## Proteome of human blood normal-density neutrophils in health, non-COVID-19 ARDS, and COVID-19 ARDS with or without dexamethasone

Normal-density neutrophils were isolated by density gradient from the blood of healthy volunteers and of critically ill patients with acute respiratory distress syndrome (ARDS), and their proteomes were measured by label-free mass spectrometry. The ARDS patients either did not have COVID-19 or had COVID-19, and some of the COVID-19 patients had received dexamethasone. Dexamethasone is a synthetic glucocorticoid that became standard care for severe COVID-19 because it dampens inflammation. In this study, however, dexamethasone did not alter the prothrombotic hyperinflammatory neutrophil signatures of COVID-19 ARDS.

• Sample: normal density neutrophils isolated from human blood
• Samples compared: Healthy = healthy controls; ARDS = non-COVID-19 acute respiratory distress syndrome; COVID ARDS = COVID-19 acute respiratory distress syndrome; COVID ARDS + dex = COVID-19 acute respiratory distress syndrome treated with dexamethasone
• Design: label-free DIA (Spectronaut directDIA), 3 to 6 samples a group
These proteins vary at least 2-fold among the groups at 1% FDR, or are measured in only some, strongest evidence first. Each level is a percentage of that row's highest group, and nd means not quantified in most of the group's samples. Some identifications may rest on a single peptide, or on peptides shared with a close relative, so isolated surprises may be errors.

EEPD1 [Q7L9B9]: Healthy = 5, ARDS = 100, COVID ARDS = 48, COVID ARDS + dex = 98; DIPK2A [Q8NDZ4]: Healthy = 100, ARDS = 3, COVID ARDS = nd, COVID ARDS + dex = 3; CMPK2 [Q5EBM0]: Healthy = 5, ARDS = 2, COVID ARDS = 95, COVID ARDS + dex = 100; OAS3 [Q9Y6K5]: Healthy = 5, ARDS = 8, COVID ARDS = 71, COVID ARDS + dex = 100; MYO1E [Q12965]: Healthy = 100, ARDS = 9, COVID ARDS = 6, COVID ARDS + dex = 8; LARP7 [Q4G0J3]: Healthy = 12, ARDS = 72, COVID ARDS = 87, COVID ARDS + dex = 100; IFIT2 [P09913]: Healthy = 12, ARDS = 3, COVID ARDS = 77, COVID ARDS + dex = 100; B4GALT1 [P15291]: Healthy = 100, ARDS = 6, COVID ARDS = 7, COVID ARDS + dex = 3; CLIP1 [P30622]: Healthy = 100, ARDS = 26, COVID ARDS = 23, COVID ARDS + dex = 20; MRPL33 [O75394]: Healthy = 100, ARDS = 8, COVID ARDS = 4, COVID ARDS + dex = 5; IFIT5 [Q13325]: Healthy = 15, ARDS = 7, COVID ARDS = 97, COVID ARDS + dex = 100; POGZ [Q7Z3K3]: Healthy = 18, ARDS = 100, COVID ARDS = 71, COVID ARDS + dex = 8; ENO2 [P09104]: Healthy = 100, ARDS = 12, COVID ARDS = 10, COVID ARDS + dex = 43; CSNK1G3 [Q9Y6M4]: Healthy = 100, ARDS = 10, COVID ARDS = 11, COVID ARDS + dex = 8.
FCGR1A [P12314]: Healthy = 12, ARDS = 59, COVID ARDS = 100, COVID ARDS + dex = 85; APOO [Q9BUR5]: Healthy = 19, ARDS = 73, COVID ARDS = 100, COVID ARDS + dex = 79; RBM38 [Q9H0Z9]: Healthy = 12, ARDS = 56, COVID ARDS = 100, COVID ARDS + dex = 40; PPP1R12B [O60237]: Healthy = 100, ARDS = 16, COVID ARDS = 12, COVID ARDS + dex = 11; SYAP1 [Q96A49]: Healthy = 12, ARDS = 82, COVID ARDS = 100, COVID ARDS + dex = 38; SIPA1L1 [O43166]: Healthy = 24, ARDS = 100, COVID ARDS = 99, COVID ARDS + dex = 70; SLC66A2 [Q8N2U9]: Healthy = nd, ARDS = 100, COVID ARDS = 99, COVID ARDS + dex = 13; RIGI [O95786]: Healthy = 15, ARDS = 14, COVID ARDS = 61, COVID ARDS + dex = 100; ROMO1 [P60602]: Healthy = 56, ARDS = 100, COVID ARDS = 91, COVID ARDS + dex = 18; SHKBP1 [Q8TBC3]: Healthy = 14, ARDS = 97, COVID ARDS = 100, COVID ARDS + dex = 81; TAP2 [Q03519]: Healthy = 32, ARDS = 24, COVID ARDS = 94, COVID ARDS + dex = 100; ANKS1A [Q92625]: Healthy = 100, ARDS = 25, COVID ARDS = 15, COVID ARDS + dex = 44; PARP1 [P09874]: Healthy = 15, ARDS = 100, COVID ARDS = 95, COVID ARDS + dex = 95; DTX3L [Q8TDB6]: Healthy = 13, ARDS = 17, COVID ARDS = 91, COVID ARDS + dex = 100.
TRIM22 [Q8IYM9]: Healthy = 15, ARDS = 21, COVID ARDS = 100, COVID ARDS + dex = 90; HGSNAT [Q68CP4]: Healthy = 100, ARDS = 15, COVID ARDS = 22, COVID ARDS + dex = 27; FBXW2 [Q9UKT8]: Healthy = 100, ARDS = 32, COVID ARDS = 14, COVID ARDS + dex = 30; IL2RG [P31785]: Healthy = 19, ARDS = 71, COVID ARDS = 100, COVID ARDS + dex = 87; TMC8 [Q8IU68]: Healthy = 100, ARDS = 62, COVID ARDS = 38, COVID ARDS + dex = 22; FKBP4 [Q02790]: Healthy = 18, ARDS = 26, COVID ARDS = 100, COVID ARDS + dex = 76; KDM4B [O94953]: Healthy = 28, ARDS = 100, COVID ARDS = 63, COVID ARDS + dex = 20; CIB1 [Q99828]: Healthy = 100, ARDS = 53, COVID ARDS = 43, COVID ARDS + dex = 23; FAHD2A [Q96GK7]: Healthy = 17, ARDS = 80, COVID ARDS = 100, COVID ARDS + dex = 78; ITFG1 [Q8TB96]: Healthy = 17, ARDS = 51, COVID ARDS = 100, COVID ARDS + dex = 26; ACBD3 [Q9H3P7]: Healthy = 32, ARDS = 32, COVID ARDS = 32, COVID ARDS + dex = 100; SHPK [Q9UHJ6]: Healthy = 100, ARDS = 92, COVID ARDS = 21, COVID ARDS + dex = 40; FBXO6 [Q9NRD1]: Healthy = 17, ARDS = 24, COVID ARDS = 78, COVID ARDS + dex = 100; OGDH [Q02218]: Healthy = 20, ARDS = 68, COVID ARDS = 100, COVID ARDS + dex = 93.
TM6SF1 [Q9BZW5]: Healthy = 100, ARDS = 24, COVID ARDS = 20, COVID ARDS + dex = 24; IFRD1 [O00458]: Healthy = 19, ARDS = 68, COVID ARDS = 100, COVID ARDS + dex = 87; POTEJ [P0CG39]: Healthy = 100, ARDS = 27, COVID ARDS = 30, COVID ARDS + dex = 51; ACOT7 [O00154]: Healthy = 24, ARDS = 84, COVID ARDS = 100, COVID ARDS + dex = 88; TMX4 [Q9H1E5]: Healthy = 100, ARDS = 43, COVID ARDS = 23, COVID ARDS + dex = 23; WAPL [Q7Z5K2]: Healthy = 100, ARDS = 36, COVID ARDS = 33, COVID ARDS + dex = 29; LST1 [O00453]: Healthy = 100, ARDS = 31, COVID ARDS = 41, COVID ARDS + dex = 21; NUDCD1 [Q96RS6]: Healthy = 35, ARDS = 32, COVID ARDS = 23, COVID ARDS + dex = 100; INTS10 [Q9NVR2]: Healthy = 27, ARDS = 62, COVID ARDS = 100, COVID ARDS + dex = 69; RNF126 [Q9BV68]: Healthy = 100, ARDS = 86, COVID ARDS = 61, COVID ARDS + dex = 23; RNF213 [Q63HN8]: Healthy = 25, ARDS = 29, COVID ARDS = 82, COVID ARDS + dex = 100; SCARB2 [Q14108]: Healthy = 29, ARDS = 41, COVID ARDS = 45, COVID ARDS + dex = 100; UPP1 [Q16831]: Healthy = 28, ARDS = 85, COVID ARDS = 56, COVID ARDS + dex = 100; CST7 [O76096]: Healthy = 25, ARDS = 100, COVID ARDS = 74, COVID ARDS + dex = 97.
SERPINA3 [P01011]: Healthy = 25, ARDS = 43, COVID ARDS = 100, COVID ARDS + dex = 83; THOC3 [Q96J01]: Healthy = 25, ARDS = 70, COVID ARDS = 90, COVID ARDS + dex = 100; NEDD9 [Q14511]: Healthy = 100, ARDS = 42, COVID ARDS = 27, COVID ARDS + dex = 33; NDE1 [Q9NXR1]: Healthy = 100, ARDS = 43, COVID ARDS = 26, COVID ARDS + dex = 40; KTN1 [Q86UP2]: Healthy = 30, ARDS = 88, COVID ARDS = 100, COVID ARDS + dex = 97; XPO5 [Q9HAV4]: Healthy = 28, ARDS = 50, COVID ARDS = 47, COVID ARDS + dex = 100; TAP1 [Q03518]: Healthy = 42, ARDS = 34, COVID ARDS = 100, COVID ARDS + dex = 72; RMND5A [Q9H871]: Healthy = 28, ARDS = 65, COVID ARDS = 100, COVID ARDS + dex = 85; CEMIP2 [Q9UHN6]: Healthy = 50, ARDS = 71, COVID ARDS = 100, COVID ARDS + dex = 26; PPP1R12C [Q9BZL4]: Healthy = 100, ARDS = 39, COVID ARDS = 33, COVID ARDS + dex = 41; NAPG [Q99747]: Healthy = 32, ARDS = 53, COVID ARDS = 100, COVID ARDS + dex = 41; PDIA6 [Q15084]: Healthy = 40, ARDS = 63, COVID ARDS = 100, COVID ARDS + dex = 64; TMC6 [Q7Z403]: Healthy = 100, ARDS = 60, COVID ARDS = 57, COVID ARDS + dex = 28; ARFRP1 [Q13795]: Healthy = 29, ARDS = 72, COVID ARDS = 77, COVID ARDS + dex = 100.
GOSR2 [O14653]: Healthy = 29, ARDS = 54, COVID ARDS = 100, COVID ARDS + dex = 97; SNX4 [O95219]: Healthy = 31, ARDS = 89, COVID ARDS = 89, COVID ARDS + dex = 100; MTDH [Q86UE4]: Healthy = 41, ARDS = 77, COVID ARDS = 95, COVID ARDS + dex = 100; UTRN [P46939]: Healthy = 53, ARDS = 56, COVID ARDS = 100, COVID ARDS + dex = 29; PFKFB2 [O60825]: Healthy = 42, ARDS = 64, COVID ARDS = 38, COVID ARDS + dex = 100; RPS4Y1 [P22090]: Healthy = 31, ARDS = 91, COVID ARDS = 100, COVID ARDS + dex = 39; HSDL1 [Q3SXM5]: Healthy = 31, ARDS = 55, COVID ARDS = 99, COVID ARDS + dex = 100; PHC2 [Q8IXK0]: Healthy = 32, ARDS = 49, COVID ARDS = 44, COVID ARDS + dex = 100; ARPP19 [P56211]: Healthy = 100, ARDS = 42, COVID ARDS = 35, COVID ARDS + dex = 52; BCCIP [Q9P287]: Healthy = 31, ARDS = 81, COVID ARDS = 33, COVID ARDS + dex = 100; PRKRA [O75569]: Healthy = 100, ARDS = 97, COVID ARDS = 33, COVID ARDS + dex = 53; PRCC [Q92733]: Healthy = 100, ARDS = 98, COVID ARDS = 83, COVID ARDS + dex = 32; CSGALNACT2 [Q8N6G5]: Healthy = 37, ARDS = 64, COVID ARDS = 34, COVID ARDS + dex = 100; MSH6 [P52701]: Healthy = 36, ARDS = 79, COVID ARDS = 48, COVID ARDS + dex = 100.
MANF [P55145]: Healthy = 36, ARDS = 59, COVID ARDS = 68, COVID ARDS + dex = 100; SPAST [Q9UBP0]: Healthy = 100, ARDS = 47, COVID ARDS = 46, COVID ARDS + dex = 39; PITPNM1 [O00562]: Healthy = 100, ARDS = 65, COVID ARDS = 45, COVID ARDS + dex = 39; OCIAD1 [Q9NX40]: Healthy = 35, ARDS = 90, COVID ARDS = 100, COVID ARDS + dex = 91; TARBP1 [Q13395]: Healthy = 37, ARDS = 41, COVID ARDS = 58, COVID ARDS + dex = 100; ATP6V0A2 [Q9Y487]: Healthy = 36, ARDS = 100, COVID ARDS = 94, COVID ARDS + dex = 88; CMTM6 [Q9NX76]: Healthy = 96, ARDS = 100, COVID ARDS = 89, COVID ARDS + dex = 36; STX6 [O43752]: Healthy = 36, ARDS = 68, COVID ARDS = 83, COVID ARDS + dex = 100; N4BP1 [O75113]: Healthy = 100, ARDS = 47, COVID ARDS = 37, COVID ARDS + dex = 42; NFIC [P08651]: Healthy = 100, ARDS = 77, COVID ARDS = 69, COVID ARDS + dex = 43; S100A9 [P06702]: Healthy = 100, ARDS = 52, COVID ARDS = 55, COVID ARDS + dex = 45; XPOT [O43592]: Healthy = 41, ARDS = 66, COVID ARDS = 58, COVID ARDS + dex = 100; COTL1 [Q14019]: Healthy = 100, ARDS = 74, COVID ARDS = 44, COVID ARDS + dex = 46; BASP1 [P80723]: Healthy = 100, ARDS = 68, COVID ARDS = 57, COVID ARDS + dex = 46.
SUZ12 [Q15022]: Healthy = 38, ARDS = 60, COVID ARDS = 100, COVID ARDS + dex = 70; LSP1 [P33241]: Healthy = 100, ARDS = 64, COVID ARDS = 57, COVID ARDS + dex = 45; SEH1L [Q96EE3]: Healthy = 44, ARDS = 90, COVID ARDS = 100, COVID ARDS + dex = 66; RBM8A [Q9Y5S9]: Healthy = 100, ARDS = 42, COVID ARDS = 40, COVID ARDS + dex = 52; PGK2 [P07205]: Healthy = 100, ARDS = 68, COVID ARDS = 72, COVID ARDS + dex = 41; RPL11 [P62913]: Healthy = 47, ARDS = 81, COVID ARDS = 100, COVID ARDS + dex = 90; RHOT1 [Q8IXI2]: Healthy = 44, ARDS = 72, COVID ARDS = 100, COVID ARDS + dex = 86; TOMM70 [O94826]: Healthy = 48, ARDS = 65, COVID ARDS = 100, COVID ARDS + dex = 82; FIS1 [Q9Y3D6]: Healthy = 100, ARDS = 73, COVID ARDS = 64, COVID ARDS + dex = 41; STOML2 [Q9UJZ1]: Healthy = 42, ARDS = 85, COVID ARDS = 100, COVID ARDS + dex = 77; PPP3R1 [P63098]: Healthy = 100, ARDS = 41, COVID ARDS = 41, COVID ARDS + dex = 42; PDXDC1 [Q6P996]: Healthy = 42, ARDS = 96, COVID ARDS = 83, COVID ARDS + dex = 100; DEGS1 [O15121]: Healthy = 82, ARDS = 100, COVID ARDS = 100, COVID ARDS + dex = 43; PLSCR1 [O15162]: Healthy = 44, ARDS = 63, COVID ARDS = 90, COVID ARDS + dex = 100.
CHERP [Q8IWX8]: Healthy = 43, ARDS = 73, COVID ARDS = 100, COVID ARDS + dex = 55; PTTG1IP [P53801]: Healthy = 60, ARDS = 79, COVID ARDS = 100, COVID ARDS + dex = 46; EMC10 [Q5UCC4]: Healthy = 44, ARDS = 94, COVID ARDS = 100, COVID ARDS + dex = 49; VAT1 [Q99536]: Healthy = 100, ARDS = 84, COVID ARDS = 70, COVID ARDS + dex = 46; METTL9 [Q9H1A3]: Healthy = 46, ARDS = 74, COVID ARDS = 100, COVID ARDS + dex = 96; CLN3 [Q13286]: Healthy = 70, ARDS = 92, COVID ARDS = 100, COVID ARDS + dex = 45; PSD4 [Q8NDX1]: Healthy = 100, ARDS = 53, COVID ARDS = 57, COVID ARDS + dex = 47; TAPBP [O15533]: Healthy = 47, ARDS = 48, COVID ARDS = 100, COVID ARDS + dex = 70; PABPC4 [Q13310]: Healthy = 48, ARDS = 82, COVID ARDS = 100, COVID ARDS + dex = 81; CNP [P09543]: Healthy = 59, ARDS = 49, COVID ARDS = 100, COVID ARDS + dex = 90; PDXP [Q96GD0]: Healthy = 48, ARDS = 94, COVID ARDS = 100, COVID ARDS + dex = 83; HSP90B1 [P14625]: Healthy = 48, ARDS = 82, COVID ARDS = 100, COVID ARDS + dex = 90; STT3A [P46977]: Healthy = 49, ARDS = 78, COVID ARDS = 81, COVID ARDS + dex = 100; HSPD1 [P10809]: Healthy = 48, ARDS = 56, COVID ARDS = 100, COVID ARDS + dex = 68.
ZFYVE16 [Q7Z3T8]: Healthy = 100, ARDS = 58, COVID ARDS = 48, COVID ARDS + dex = 53; HSPE1 [P61604]: Healthy = 49, ARDS = 67, COVID ARDS = 100, COVID ARDS + dex = 75; MYG1 [Q9HB07]: Healthy = 97, ARDS = 99, COVID ARDS = 49, COVID ARDS + dex = 100.

Type I interferon-induced proteins are low in healthy and non-COVID-19 ARDS neutrophils and high in both COVID-19 groups, dexamethasone-treated or not. These include OAS3, IFIT2, IFIT5, CMPK2, RIG-I, DTX3L, TRIM22 and the peptide transporter TAP2. The high-affinity Fc receptor CD64 (FCGR1A), a marker of neutrophil activation in systemic inflammation, is higher in all three patient groups than in healthy donors; each group comes from a small number of different people, and dexamethasone was given clinically rather than assigned at random.